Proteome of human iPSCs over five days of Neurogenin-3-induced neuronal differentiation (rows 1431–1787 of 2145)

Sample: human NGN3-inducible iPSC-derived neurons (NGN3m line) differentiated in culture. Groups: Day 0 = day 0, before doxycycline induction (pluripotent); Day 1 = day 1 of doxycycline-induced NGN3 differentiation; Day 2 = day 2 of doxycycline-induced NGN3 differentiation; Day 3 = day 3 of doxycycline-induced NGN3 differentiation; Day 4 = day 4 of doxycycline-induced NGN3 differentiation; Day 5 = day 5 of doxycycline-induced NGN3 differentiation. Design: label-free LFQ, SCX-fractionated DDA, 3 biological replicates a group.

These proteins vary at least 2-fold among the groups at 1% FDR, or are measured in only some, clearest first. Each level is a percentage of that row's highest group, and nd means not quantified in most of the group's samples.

Gene,Description,Day 0,Day 1,Day 2,Day 3,Day 4,Day 5
MPST,3-mercaptopyruvate sulfurtransferase,43,62,70,77,76,100
CWF19L1,CWF19-like protein 1,80,93,89,100,80,47
PPP3R1,Calcineurin subunit B type 1,100,69,59,45,40,75
CDK5RAP3,CDK5 regulatory subunit-associated protein 3,48,50,62,86,100,99
SFPQ,"Splicing factor, proline- and glutamine-rich",47,61,63,76,86,100
RPS5,Small ribosomal subunit protein uS7,97,100,78,76,62,49
USP47,Ubiquitin carboxyl-terminal hydrolase 47,47,58,87,89,90,100
HSPA6/HSPA7,Heat shock 70 kDa protein 6,33,100,93,77,52,55
SLX9,Ribosome biogenesis protein SLX9 homolog,100,65,54,49,38,nd
PRDX2,Peroxiredoxin-2,41,67,76,100,85,81
RAVER1,Ribonucleoprotein PTB-binding 1,100,65,66,72,59,41
RPL13,Large ribosomal subunit protein eL13,75,100,97,80,76,45
REEP5,Receptor expression-enhancing protein 5,49,48,51,73,95,100
NUDT5,ADP-sugar pyrophosphatase,100,88,92,76,67,49
WDR12,Ribosome biogenesis protein WDR12,82,100,84,68,64,48
CALM3/CALM2/CALM1,Calmodulin-3,48,51,69,71,87,100
RHOT2,Mitochondrial Rho GTPase 2,90,65,51,46,65,100
PWWP2A,PWWP domain-containing protein 2A,53,38,41,50,65,100
ITPK1,Inositol-tetrakisphosphate 1-kinase,100,59,44,nd,nd,nd
SH3PXD2B,SH3 and PX domain-containing protein 2B,50,57,74,100,96,71
ACADSB,"Short/branched chain specific acyl-CoA dehydrogenase, mitochondrial",41,82,90,79,85,100
CDC37,Hsp90 co-chaperone Cdc37,100,91,74,57,56,47
LYRM7,Complex III assembly factor LYRM7,44,58,80,63,78,100
VDAC2,Non-selective voltage-gated ion channel VDAC2,45,57,64,67,77,100
TRAK1,Trafficking kinesin-binding protein 1,nd,nd,37,45,85,100
FDPS,Farnesyl pyrophosphate synthase,65,100,89,92,64,45
OBSL1,Obscurin-like protein 1,100,53,41,46,38,nd
LONP1,"Lon protease homolog, mitochondrial",66,59,50,49,59,100
HGS,Hepatocyte growth factor-regulated tyrosine kinase substrate,43,56,78,73,100,78
AMOT,Angiomotin,nd,34,nd,43,65,100
PSMF1,Proteasome inhibitor PI31 subunit,nd,45,63,77,100,71
TRIM26,Tripartite motif-containing protein 26,43,63,100,90,65,54
PCDHB2,Protocadherin beta-2,nd,nd,nd,nd,35,100
LRFN1,Leucine-rich repeat and fibronectin type III domain-containing protein 1,nd,35,47,38,74,100
HAUS3,HAUS augmin-like complex subunit 3,61,93,100,76,79,38
SPTLC2,Serine palmitoyltransferase 2,92,74,62,50,59,100
OXSM,"3-oxoacyl-[acyl-carrier-protein] synthase, mitochondrial",nd,nd,nd,nd,33,100
HSDL2,Hydroxysteroid dehydrogenase-like protein 2,65,49,43,64,57,100
KNTC1,Kinetochore-associated protein 1,98,96,92,100,60,50
TIMM50,Mitochondrial import inner membrane translocase subunit TIM50,47,63,70,77,68,100
CD55,Complement decay-accelerating factor,29,40,100,87,52,91
CTNNA2,Catenin alpha-2,58,30,25,22,41,100
HNRNPH3,Heterogeneous nuclear ribonucleoprotein H3,34,41,42,52,51,100
CDYL2,Chromodomain Y-like protein 2,nd,nd,50,30,50,100
CNOT3,CCR4-NOT transcription complex subunit 3,80,100,80,90,88,35
EIF3K,Eukaryotic translation initiation factor 3 subunit K,100,94,99,97,75,46
DCUN1D5,DCN1-like protein 5,85,100,83,79,65,48
GRAMD1A,Protein Aster-A,65,nd,nd,36,53,100
TMEM201,Transmembrane protein 201,51,36,48,52,76,100
HSD17B12,Very-long-chain 3-oxoacyl-CoA reductase,41,70,74,84,86,100
STK24,Serine/threonine-protein kinase 24,63,47,61,73,100,79
HDHD5,Haloacid dehalogenase-like hydrolase domain-containing 5,60,51,45,51,50,100
PDCD5,Programmed cell death protein 5,72,86,100,90,82,47
IGF2R,Cation-independent mannose-6-phosphate receptor,95,86,47,62,81,100
BAZ1A,Bromodomain adjacent to zinc finger domain protein 1A,48,100,96,80,78,88
ACTB,"Actin, cytoplasmic 1",53,55,53,50,57,100
PRDM2,PR domain zinc finger protein 2,nd,33,34,46,87,100
GFUS,GDP-L-fucose synthase,100,70,68,48,48,41
SOD1,Superoxide dismutase [Cu-Zn],66,78,82,100,75,42
NSD2,Histone-lysine N-methyltransferase NSD2,50,54,86,96,100,81
DCTD,Deoxycytidylate deaminase,76,84,100,78,77,45
PHF6,PHD finger protein 6,62,93,93,100,93,46
REM2,GTP-binding protein REM 2,nd,nd,nd,43,95,100
EFNB1,Ephrin-B1,nd,nd,38,47,75,100
SYNE2,Nesprin-2,48,50,49,50,70,100
DCTPP1,dCTP pyrophosphatase 1,100,59,57,52,40,nd
NDUFA9,"NADH dehydrogenase [ubiquinone] 1 alpha subcomplex subunit 9, mitochondrial",46,48,52,45,69,100
ARHGEF11,Rho guanine nucleotide exchange factor 11,55,36,53,52,89,100
BRSK2,Serine/threonine-protein kinase BRSK2,nd,nd,nd,37,84,100
VEZF1,Vascular endothelial zinc finger 1,42,54,78,98,82,100
TRMT6,tRNA (adenine(58)-N(1))-methyltransferase non-catalytic subunit TRM6,78,94,100,88,86,49
CAMSAP3,Calmodulin-regulated spectrin-associated protein 3,100,76,61,40,54,64
HINT1,Adenosine 5'-monophosphoramidase HINT1,44,97,100,93,79,50
ATP6AP1,V-type proton ATPase subunit S1,60,48,35,54,50,100
LIN7A,Protein lin-7 homolog A,37,62,69,81,100,100
FXR2,RNA-binding protein FXR2,48,51,64,84,99,100
EIF4EBP2,Eukaryotic translation initiation factor 4E-binding protein 2,78,63,100,68,36,61
PNPO,Pyridoxine-5'-phosphate oxidase,43,37,85,100,82,27
VPS11,Vacuolar protein sorting-associated protein 11 homolog,45,53,56,93,100,91
NSUN5,28S rRNA (cytosine-C(5))-methyltransferase,100,81,60,57,57,50
AKAP9,A-kinase anchor protein 9,89,100,94,93,80,39
QTRT1,Queuine tRNA-ribosyltransferase catalytic subunit 1,100,86,67,67,62,45
FAM107B,Protein FAM107B,61,100,61,47,74,47
TADA1,Transcriptional adapter 1,58,47,46,62,67,100
RAB7A,Ras-related protein Rab-7a,47,48,48,47,61,100
GCC2,GRIP and coiled-coil domain-containing protein 2,100,86,90,65,57,50
RPS7,Small ribosomal subunit protein eS7,80,100,83,68,67,44
NDUFA6,NADH dehydrogenase [ubiquinone] 1 alpha subcomplex subunit 6,38,66,58,56,76,100
RFC3,Replication factor C subunit 3,71,100,92,80,53,42
XRN1,5'-3' exoribonuclease 1,39,56,73,88,100,69
EHBP1L1,EH domain-binding protein 1-like protein 1,nd,nd,nd,nd,43,100
AGFG1,Arf-GAP domain and FG repeat-containing protein 1,53,100,96,83,63,47
FGF2,Fibroblast growth factor 2,66,45,45,47,77,100
ARL6IP5,PRA1 family protein 3,nd,nd,nd,38,50,100
GNB4,Guanine nucleotide-binding protein subunit beta-4,36,33,41,54,100,44
DNAAF2,Protein kintoun,100,91,72,61,nd,41
KIF21A,Kinesin-like protein KIF21A,94,75,70,50,59,100
MTX1,Metaxin-1,47,53,42,62,61,100
ADGRL2,Adhesion G protein-coupled receptor L2,100,52,39,49,53,92
YBX1,Y-box-binding protein 1,100,89,74,75,49,47
LRRC57,Leucine-rich repeat-containing protein 57,55,45,57,64,100,94
APRT,Adenine phosphoribosyltransferase,94,100,85,74,59,47
RBFOX2/RBFOX1,RNA binding protein fox-1 homolog 2,48,37,47,65,50,100
EEF1A2,Elongation factor 1-alpha 2,nd,39,53,58,69,100
SMYD3,Histone-lysine N-methyltransferase SMYD3,46,39,59,87,100,75
AASDHPPT,L-aminoadipate-semialdehyde dehydrogenase-phosphopantetheinyl transferase,45,72,94,100,88,69
ZNF362,Zinc finger protein 362,nd,nd,nd,42,73,100
COX6B1,Cytochrome c oxidase subunit 6B1,44,62,71,72,76,100
CTSL,Procathepsin L,37,46,52,84,96,100
GOLGA3,Golgin subfamily A member 3,61,34,50,66,93,100
MACROD1,ADP-ribose glycohydrolase MACROD1,56,37,nd,49,100,81
PAIP1,Polyadenylate-binding protein-interacting protein 1,100,71,55,68,57,42
CHD8,Chromodomain-helicase-DNA-binding protein 8,100,64,63,60,53,46
BCKDHA,"2-oxoisovalerate dehydrogenase subunit alpha, mitochondrial",42,43,43,45,51,100
ARFGAP3,ADP-ribosylation factor GTPase-activating protein 3,nd,79,100,100,72,49
TMEM120B,Transmembrane protein 120B,nd,nd,33,38,68,100
CYC1,"Cytochrome c1, heme protein, mitochondrial",65,44,42,44,65,100
ELOA,Elongin-A,100,75,84,90,83,48
RECQL5,ATP-dependent DNA helicase Q5,100,50,43,52,52,nd
BPNT2,"Golgi-resident adenosine 3',5'-bisphosphate 3'-phosphatase",42,43,35,72,100,67
CLSPN,Claspin,100,86,60,36,nd,nd
PSD3,PH and SEC7 domain-containing protein 3,nd,48,47,37,47,100
SPC24,Kinetochore protein Spc24,45,72,100,97,60,33
RPL18,Large ribosomal subunit protein eL18,100,74,73,64,52,43
MRPL23,Large ribosomal subunit protein uL23m,54,43,52,52,55,100
TRIM33,E3 ubiquitin-protein ligase TRIM33,96,100,82,78,61,49
PAK1IP1,p21-activated protein kinase-interacting protein 1,74,100,97,87,85,48
RPS20,Small ribosomal subunit protein uS10,60,100,99,73,70,41
CMBL,Carboxymethylenebutenolidase homolog,87,84,100,96,60,47
ABCE1,ATP-binding cassette sub-family E member 1,100,96,88,81,61,50
P4HA1,Prolyl 4-hydroxylase subunit alpha-1,44,66,86,100,92,66
STXBP5L,Syntaxin-binding protein 5-like,nd,nd,nd,39,100,87
SURF1,Surfeit locus protein 1,66,38,34,53,nd,100
DRAP1,Dr1-associated corepressor,75,69,78,100,76,43
ZFP91,E3 ubiquitin-protein ligase ZFP91,nd,nd,37,36,100,45
MAK16,Protein MAK16 homolog,97,65,58,44,63,100
HRC,Sarcoplasmic reticulum histidine-rich calcium-binding protein,nd,nd,nd,36,100,78
SPG7,Mitochondrial inner membrane m-AAA protease component paraplegin,90,63,52,40,41,100
POLD2,DNA polymerase delta subunit 2,82,100,81,75,50,43
BTAF1,TATA-binding protein-associated factor 172,73,78,83,100,75,43
EIF3I,Eukaryotic translation initiation factor 3 subunit I,82,100,99,85,80,49
RAB1A,Ras-related protein Rab-1A,64,49,56,73,58,100
EPHA2,Ephrin type-A receptor 2,100,63,46,39,33,nd
MRPL28,Large ribosomal subunit protein bL28m,54,51,49,61,60,100
PSMA5,Proteasome subunit alpha type-5,77,100,83,75,75,46
BCAP31,B-cell receptor-associated protein 31,40,71,76,71,100,73
RPL7L1,Ribosomal protein uL30-like,100,61,46,44,46,54
ATP13A3,Polyamine-transporting ATPase 13A3,100,76,49,39,nd,nd
GPC4,Glypican-4,98,100,95,61,57,50
SH3BP4,SH3 domain-binding protein 4,61,100,55,38,44,nd
RRM2,Ribonucleoside-diphosphate reductase subunit M2,78,100,61,48,nd,nd
OS9,Protein OS-9,nd,40,43,49,52,100
SFXN1,Sideroflexin-1,44,45,61,87,75,100
VKORC1L1,Vitamin K epoxide reductase complex subunit 1-like protein 1,nd,45,40,48,55,100
ANKRD17,Ankyrin repeat domain-containing protein 17,100,85,70,53,47,49
CARS2,"Probable cysteine--tRNA ligase, mitochondrial",49,nd,54,46,78,100
INHBE,Inhibin beta E chain,nd,nd,nd,nd,36,100
RTL8C/RTL8B/RTL8A,Retrotransposon Gag-like protein 8C,52,nd,39,89,98,100
MYO10,Unconventional myosin-X,100,96,58,49,40,nd
GM2A,Ganglioside GM2 activator,44,nd,nd,63,100,96
VPS39,Vam6/Vps39-like protein,33,36,48,76,100,92
PURA,Transcriptional activator protein Pur-alpha,nd,26,29,52,76,100
IPO4,Importin-4,100,88,65,63,49,53
JAM3,Junctional adhesion molecule C,nd,nd,nd,39,38,100
DNAJB6,DnaJ homolog subfamily B member 6,100,77,66,53,55,46
LUC7L2,Putative RNA-binding protein Luc7-like 2,49,79,95,100,68,51
TLE1,Transducin-like enhancer protein 1,83,85,51,48,100,59
PTTG1IP,Pituitary tumor-transforming gene 1 protein-interacting protein,62,nd,25,69,100,63
CCDC43,Coiled-coil domain-containing protein 43,82,89,100,70,36,nd
CENPV,Centromere protein V,45,67,70,64,88,100
NCBP3,Nuclear cap-binding protein subunit 3,47,62,57,66,86,100
VPS29,Vacuolar protein sorting-associated protein 29,39,84,87,100,92,71
PCF11,Pre-mRNA cleavage complex 2 protein Pcf11,100,67,67,72,66,44
LIMS1/LIMS2,LIM and senescent cell antigen-like-containing domain protein 1,59,67,75,100,73,41
DNAAF5,Dynein axonemal assembly factor 5,100,51,41,49,39,54
PTPN11,Tyrosine-protein phosphatase non-receptor type 11,71,86,98,100,81,46
FASTKD2,"FAST kinase domain-containing protein 2, mitochondrial",100,74,58,50,47,99
POLR3E,DNA-directed RNA polymerase III subunit RPC5,77,79,76,100,77,44
APBB1,Amyloid beta precursor protein binding family B member 1,100,55,69,nd,30,97
DRG1,Developmentally-regulated GTP-binding protein 1,100,90,88,74,59,49
E2F4,Transcription factor E2F4,100,55,48,67,81,46
SNX30,Sorting nexin-30,nd,nd,35,29,76,100
GID8,Glucose-induced degradation protein 8 homolog,89,86,100,91,72,46
SLC12A4,Solute carrier family 12 member 4,nd,40,63,100,75,76
RFC2,Replication factor C subunit 2,88,84,83,100,63,47
SCAF1,"Splicing factor, arginine/serine-rich 19",49,55,57,72,88,100
GMPS,GMP synthase [glutamine-hydrolyzing],100,85,85,83,66,47
SEC31A,Protein transport protein Sec31A,49,75,93,100,98,72
ZZEF1,Zinc finger ZZ-type and EF-hand domain-containing protein 1,nd,40,45,68,69,100
BCKDHB,"2-oxoisovalerate dehydrogenase subunit beta, mitochondrial",64,46,48,32,53,100
TTC4,Tetratricopeptide repeat protein 4,73,80,100,87,60,42
P4HA2,Prolyl 4-hydroxylase subunit alpha-2,nd,44,95,100,62,52
MYL4,Myosin light chain 4,nd,nd,66,100,64,40
SMG8,Nonsense-mediated mRNA decay factor SMG8,100,88,72,47,47,45
PTMA,Prothymosin alpha,73,93,56,100,85,31
SLC2A1,"Solute carrier family 2, facilitated glucose transporter member 1",76,100,63,nd,37,37
RAB14,Ras-related protein Rab-14,68,49,51,55,74,100
UQCRFS1/UQCRFS1P1,"Cytochrome b-c1 complex subunit Rieske, mitochondrial",58,47,55,46,52,100
SREK1,Splicing regulatory glutamine/lysine-rich protein 1,41,46,48,81,77,100
RELA,Transcription factor p65,nd,nd,nd,32,37,100
NIF3L1,NIF3-like protein 1,74,100,100,78,71,44
BEND3,BEN domain-containing protein 3,100,73,53,49,50,57
RPS13,Small ribosomal subunit protein uS15,100,89,88,77,59,49
TUBB4B,Tubulin beta-4B chain,50,75,82,73,76,100
MPDU1,Mannose-P-dolichol utilization defect 1 protein,44,42,39,48,57,100
SGPL1,Sphingosine-1-phosphate lyase 1,47,59,63,69,81,100
GCSH,"Glycine cleavage system H protein, mitochondrial",97,58,57,42,48,100
ORC6,Origin recognition complex subunit 6,52,100,95,70,36,nd
STX2,Syntaxin-2,nd,nd,48,45,76,100
ZNF330,Zinc finger protein 330,nd,61,93,100,74,34
USP48,Ubiquitin carboxyl-terminal hydrolase 48,91,100,92,87,86,48
BHMT,Betaine--homocysteine S-methyltransferase 1,nd,61,65,100,72,38
UBA5,Ubiquitin-like modifier-activating enzyme 5,47,74,83,100,70,51
VPS36,Vacuolar protein-sorting-associated protein 36,56,47,81,92,100,75
PDAP1,28 kDa heat- and acid-stable phosphoprotein,100,79,78,59,75,48
ERAP1,Endoplasmic reticulum aminopeptidase 1,64,45,50,82,63,100
RPP38,Ribonuclease P protein subunit p38,100,nd,37,44,56,55
ISCA1,"Iron-sulfur cluster assembly 1 homolog, mitochondrial",51,43,43,44,60,100
IRF2BP2,Interferon regulatory factor 2-binding protein 2,nd,nd,nd,100,95,34
DLD,"Dihydrolipoyl dehydrogenase, mitochondrial",48,59,68,60,75,100
RAB6A,Ras-related protein Rab-6A,58,54,57,46,70,100
FKBP7,Peptidyl-prolyl cis-trans isomerase FKBP7,nd,nd,nd,43,65,100
S100A1,Protein S100-A1,nd,nd,68,88,100,40
CDK5RAP2,CDK5 regulatory subunit-associated protein 2,91,80,81,100,70,35
SKP1,S-phase kinase-associated protein 1,59,73,100,90,68,40
SETD3,Actin-histidine N-methyltransferase,100,71,81,57,53,44
RPS17,Small ribosomal subunit protein eS17,80,100,96,75,66,49
GLUL,Glutamine synthetase,100,93,52,50,50,50
NADK2,"NAD kinase 2, mitochondrial",nd,nd,nd,nd,42,100
MIPEP,Mitochondrial intermediate peptidase,100,59,45,51,55,65
STAT5B/STAT5A,Signal transducer and activator of transcription 5B,100,78,58,38,nd,nd
NECTIN2,Nectin-2,74,38,nd,50,59,100
NDUFA12,NADH dehydrogenase [ubiquinone] 1 alpha subcomplex subunit 12,72,50,50,56,72,100
PUM1,Pumilio homolog 1,100,87,65,62,64,49
ARMCX1,Armadillo repeat-containing X-linked protein 1,100,73,44,38,56,99
COL1A1,Collagen alpha-1(I) chain,nd,nd,61,100,54,33
MARCKSL1,MARCKS-related protein,59,46,49,61,87,100
SLC25A1,"Tricarboxylate transport protein, mitochondrial",100,51,56,33,41,74
CYB5B,Cytochrome b5 type B,46,58,66,69,59,100
ZNF593,Zinc finger protein 593,77,100,68,65,44,nd
RFC5,Replication factor C subunit 5,77,99,100,86,76,41
MAN2A1,Alpha-mannosidase 2,77,100,46,74,30,31
IPO7,Importin-7,65,72,68,100,51,42
NARS2,Asparaginyl-tRNA synthetase,63,45,38,nd,62,100
ELL,RNA polymerase II elongation factor ELL,nd,67,100,71,37,nd
IMPA1,Inositol monophosphatase 1,60,78,92,100,97,50
THUMPD3,tRNA (guanine(6)-N(2))-methyltransferase THUMP3,100,89,77,66,56,49
FSD1,Fibronectin type III and SPRY domain-containing protein 1,47,55,68,72,88,100
CAPN5,Calpain-5,nd,36,59,60,74,100
PTRHD1,Putative peptidyl-tRNA hydrolase PTRHD1,65,69,100,88,75,47
DDRGK1,DDRGK domain-containing protein 1,50,41,48,70,62,100
IMPDH1,Inosine-5'-monophosphate dehydrogenase 1,46,42,54,47,45,100
RAB4B,Ras-related protein Rab-4B,nd,nd,nd,34,86,100
JAKMIP2,Janus kinase and microtubule-interacting protein 2,nd,nd,nd,37,47,100
CHD1L,Chromodomain-helicase-DNA-binding protein 1-like,100,93,99,98,74,46
TERF1,Telomeric repeat-binding factor 1,100,42,nd,38,46,42
SRSF6,Serine/arginine-rich splicing factor 6,50,97,100,99,93,78
HOMER1,Homer protein homolog 1,100,78,73,60,46,51
CHMP2B,Charged multivesicular body protein 2b,69,100,75,37,nd,nd
NELFA,Negative elongation factor A,100,81,75,71,72,47
INSM1,Insulinoma-associated protein 1,nd,nd,nd,46,100,57
PANX1,Pannexin-1,39,34,46,42,44,100
LAMTOR5,Ragulator complex protein LAMTOR5,100,57,63,44,52,86
MXRA7,Matrix-remodeling-associated protein 7,nd,nd,nd,nd,48,100
UBR5,E3 ubiquitin-protein ligase UBR5,100,82,65,63,55,50
MAPKAPK3,MAP kinase-activated protein kinase 3,100,50,nd,32,nd,nd
ZNHIT6,Box C/D snoRNA protein 1,100,84,63,45,nd,nd
FBLIM1,Filamin-binding LIM protein 1,100,88,57,nd,49,nd
PHF23,PHD finger protein 23,100,90,75,76,78,44
SCAMP3,Secretory carrier-associated membrane protein 3,52,48,50,57,77,100
SCRN1,Secernin-1,42,68,87,70,82,100
PDCD2,Programmed cell death protein 2,100,45,nd,nd,nd,nd
PEA15,Astrocytic phosphoprotein PEA-15,100,89,87,67,79,48
KPNA1,Importin subunit alpha-5,52,47,54,72,68,100
CORO1A,Coronin-1A,36,nd,nd,nd,49,100
DDB1,DNA damage-binding protein 1,58,60,63,100,61,46
PARVA,Alpha-parvin,82,76,93,100,82,49
CDC42BPA,Serine/threonine-protein kinase MRCK alpha,nd,nd,44,51,58,100
NDUFA5,NADH dehydrogenase [ubiquinone] 1 alpha subcomplex subunit 5,53,48,46,56,71,100
PCCB,"Propionyl-CoA carboxylase beta chain, mitochondrial",63,46,47,50,57,100
ARMC6,Armadillo repeat-containing protein 6,100,64,51,57,41,53
EWSR1,RNA-binding protein EWS,59,78,83,100,82,47
ZC3H13,Zinc finger CCCH domain-containing protein 13,78,44,66,66,76,100
PCCA,"Propionyl-CoA carboxylase alpha chain, mitochondrial",46,55,62,66,90,100
NUDT9,"ADP-ribose pyrophosphatase, mitochondrial",100,97,96,73,80,47
VPS16,Vacuolar protein sorting-associated protein 16 homolog,45,51,60,76,100,76
PTP4A3,Protein tyrosine phosphatase type IVA 3,nd,nd,41,70,100,81
NAV2,Neuron navigator 2,71,nd,nd,nd,46,100
HTRA2,"Serine protease HTRA2, mitochondrial",nd,nd,nd,nd,38,100
TOR1A,Torsin-1A,45,70,67,85,91,100
DMXL2,DmX-like protein 2,nd,nd,41,48,68,100
PPP1R14B,Protein phosphatase 1 regulatory subunit 14B,76,99,100,87,88,49
GBE1,"1,4-alpha-glucan-branching enzyme",41,62,75,100,62,52
RBMX,"RNA-binding motif protein, X chromosome",50,65,69,80,91,100
SIRT5,"NAD-dependent protein deacylase sirtuin-5, mitochondrial",100,87,71,45,nd,51
SUSD2,Sushi domain-containing protein 2,nd,52,92,91,90,100
CHD2,Chromodomain-helicase-DNA-binding protein 2,46,49,48,46,72,100
MAU2,MAU2 chromatid cohesion factor homolog,39,nd,nd,66,89,100
YIPF3,Protein YIPF3,67,57,50,86,84,100
GCLM,Glutamate--cysteine ligase regulatory subunit,100,64,60,58,35,nd
DCUN1D1,DCN1-like protein 1,93,100,94,96,93,49
FAM50A,Protein FAM50A,66,47,64,91,100,62
BAG3,BAG family molecular chaperone regulator 3,41,84,100,62,72,58
MAP2K1,Dual specificity mitogen-activated protein kinase kinase 1,76,100,94,90,80,48
SHANK2,SH3 and multiple ankyrin repeat domains protein 2,100,42,nd,nd,nd,nd
SMN1,Survival motor neuron protein,75,100,96,93,70,46
NDUFA8,NADH dehydrogenase [ubiquinone] 1 alpha subcomplex subunit 8,99,57,49,68,74,100
DHCR7,7-dehydrocholesterol reductase,57,56,48,57,57,100
STX5,Syntaxin-5,50,43,55,74,79,100
DNAJC6,Auxilin,nd,nd,nd,nd,43,100
IFT25,Intraflagellar transport protein 25 homolog,99,70,75,100,66,45
BAG4,BAG family molecular chaperone regulator 4,100,59,64,nd,34,nd
KMT2A,Histone-lysine N-methyltransferase 2A,61,50,43,44,58,100
LAMTOR3,Ragulator complex protein LAMTOR3,71,43,60,71,76,100
MPHOSPH8,M-phase phosphoprotein 8,52,47,63,83,91,100
NMT1,Glycylpeptide N-tetradecanoyltransferase 1,74,86,83,100,72,48
FKBP9,Peptidyl-prolyl cis-trans isomerase FKBP9,nd,nd,43,52,73,100
NFYB,Nuclear transcription factor Y subunit beta,100,nd,nd,nd,nd,34
VPS25,Vacuolar protein-sorting-associated protein 25,47,56,68,100,81,64
FRMD4A,FERM domain-containing protein 4A,nd,39,36,61,59,100
EHMT2,Histone-lysine N-methyltransferase EHMT2,67,52,48,53,80,100
CPLX1,Complexin-1,nd,nd,nd,43,100,74
MCM3AP,Germinal-center associated nuclear protein,51,39,38,39,50,100
AATF,Protein AATF,75,48,51,47,40,100
GTF2E1,General transcription factor IIE subunit 1,100,88,87,84,73,45
PPP2R5C,Serine/threonine-protein phosphatase 2A 56 kDa regulatory subunit gamma isoform,43,53,66,73,100,92
RPS11,Small ribosomal subunit protein uS17,68,100,95,67,63,41
NUDT16L1,Tudor-interacting repair regulator protein,70,40,51,75,69,100
CCNB2,G2/mitotic-specific cyclin-B2,100,81,91,46,nd,nd
SACM1L,Phosphatidylinositol-3-phosphatase SAC1,46,100,97,88,95,85
MRPS27,Small ribosomal subunit protein mS27,69,48,43,58,47,100
ACAA2,"3-ketoacyl-CoA thiolase, mitochondrial",44,60,67,60,74,100
VANGL2,Vang-like protein 2,87,74,70,45,70,100
NCAPD3,Condensin-2 complex subunit D3,85,78,100,87,47,nd
YY1,Transcriptional repressor protein YY1,66,100,98,92,77,43
RIOK1,Serine/threonine-protein kinase RIO1,100,99,98,70,58,47
ACOT1/ACOT2,Acyl-coenzyme A thioesterase 1,100,42,nd,nd,nd,nd
H1-1,Histone H1.1,52,100,46,nd,nd,nd
GMPR2,GMP reductase 2,99,100,89,82,82,46
APOO,MICOS complex subunit MIC26,47,59,55,63,64,100
UBE2H,Ubiquitin-conjugating enzyme E2 H,100,75,66,54,69,44
CDC45,Cell division control protein 45 homolog,42,67,100,89,nd,nd
IDO1,"Indoleamine 2,3-dioxygenase 1",100,50,38,nd,nd,nd
UBL5,Ubiquitin-like protein 5,45,58,81,100,79,45
KAT6A,Histone acetyltransferase KAT6A,nd,43,nd,56,69,100
SLC30A1,Proton-coupled zinc antiporter SLC30A1,100,83,nd,nd,40,nd
SHOC2,Leucine-rich repeat protein SHOC-2,49,44,61,53,74,100
SNX27,Sorting nexin-27,100,53,31,46,53,47
OSBPL10,Oxysterol-binding protein-related protein 10,100,nd,42,nd,nd,nd
RPS15,Small ribosomal subunit protein uS19,46,89,100,49,73,32
PLRG1,Pleiotropic regulator 1,43,63,65,74,71,100
NOP10,H/ACA ribonucleoprotein complex subunit 3,84,50,38,35,37,100
DEGS1,Sphingolipid delta(4)-desaturase DES1,45,65,95,82,99,100
NELFE,Negative elongation factor E,100,91,94,84,78,45
CKS2,Cyclin-dependent kinases regulatory subunit 2,25,85,100,71,26,nd
SEC61A1,Protein transport protein Sec61 subunit alpha isoform 1,nd,38,54,58,62,100
DFFA,DNA fragmentation factor subunit alpha,99,78,72,100,59,45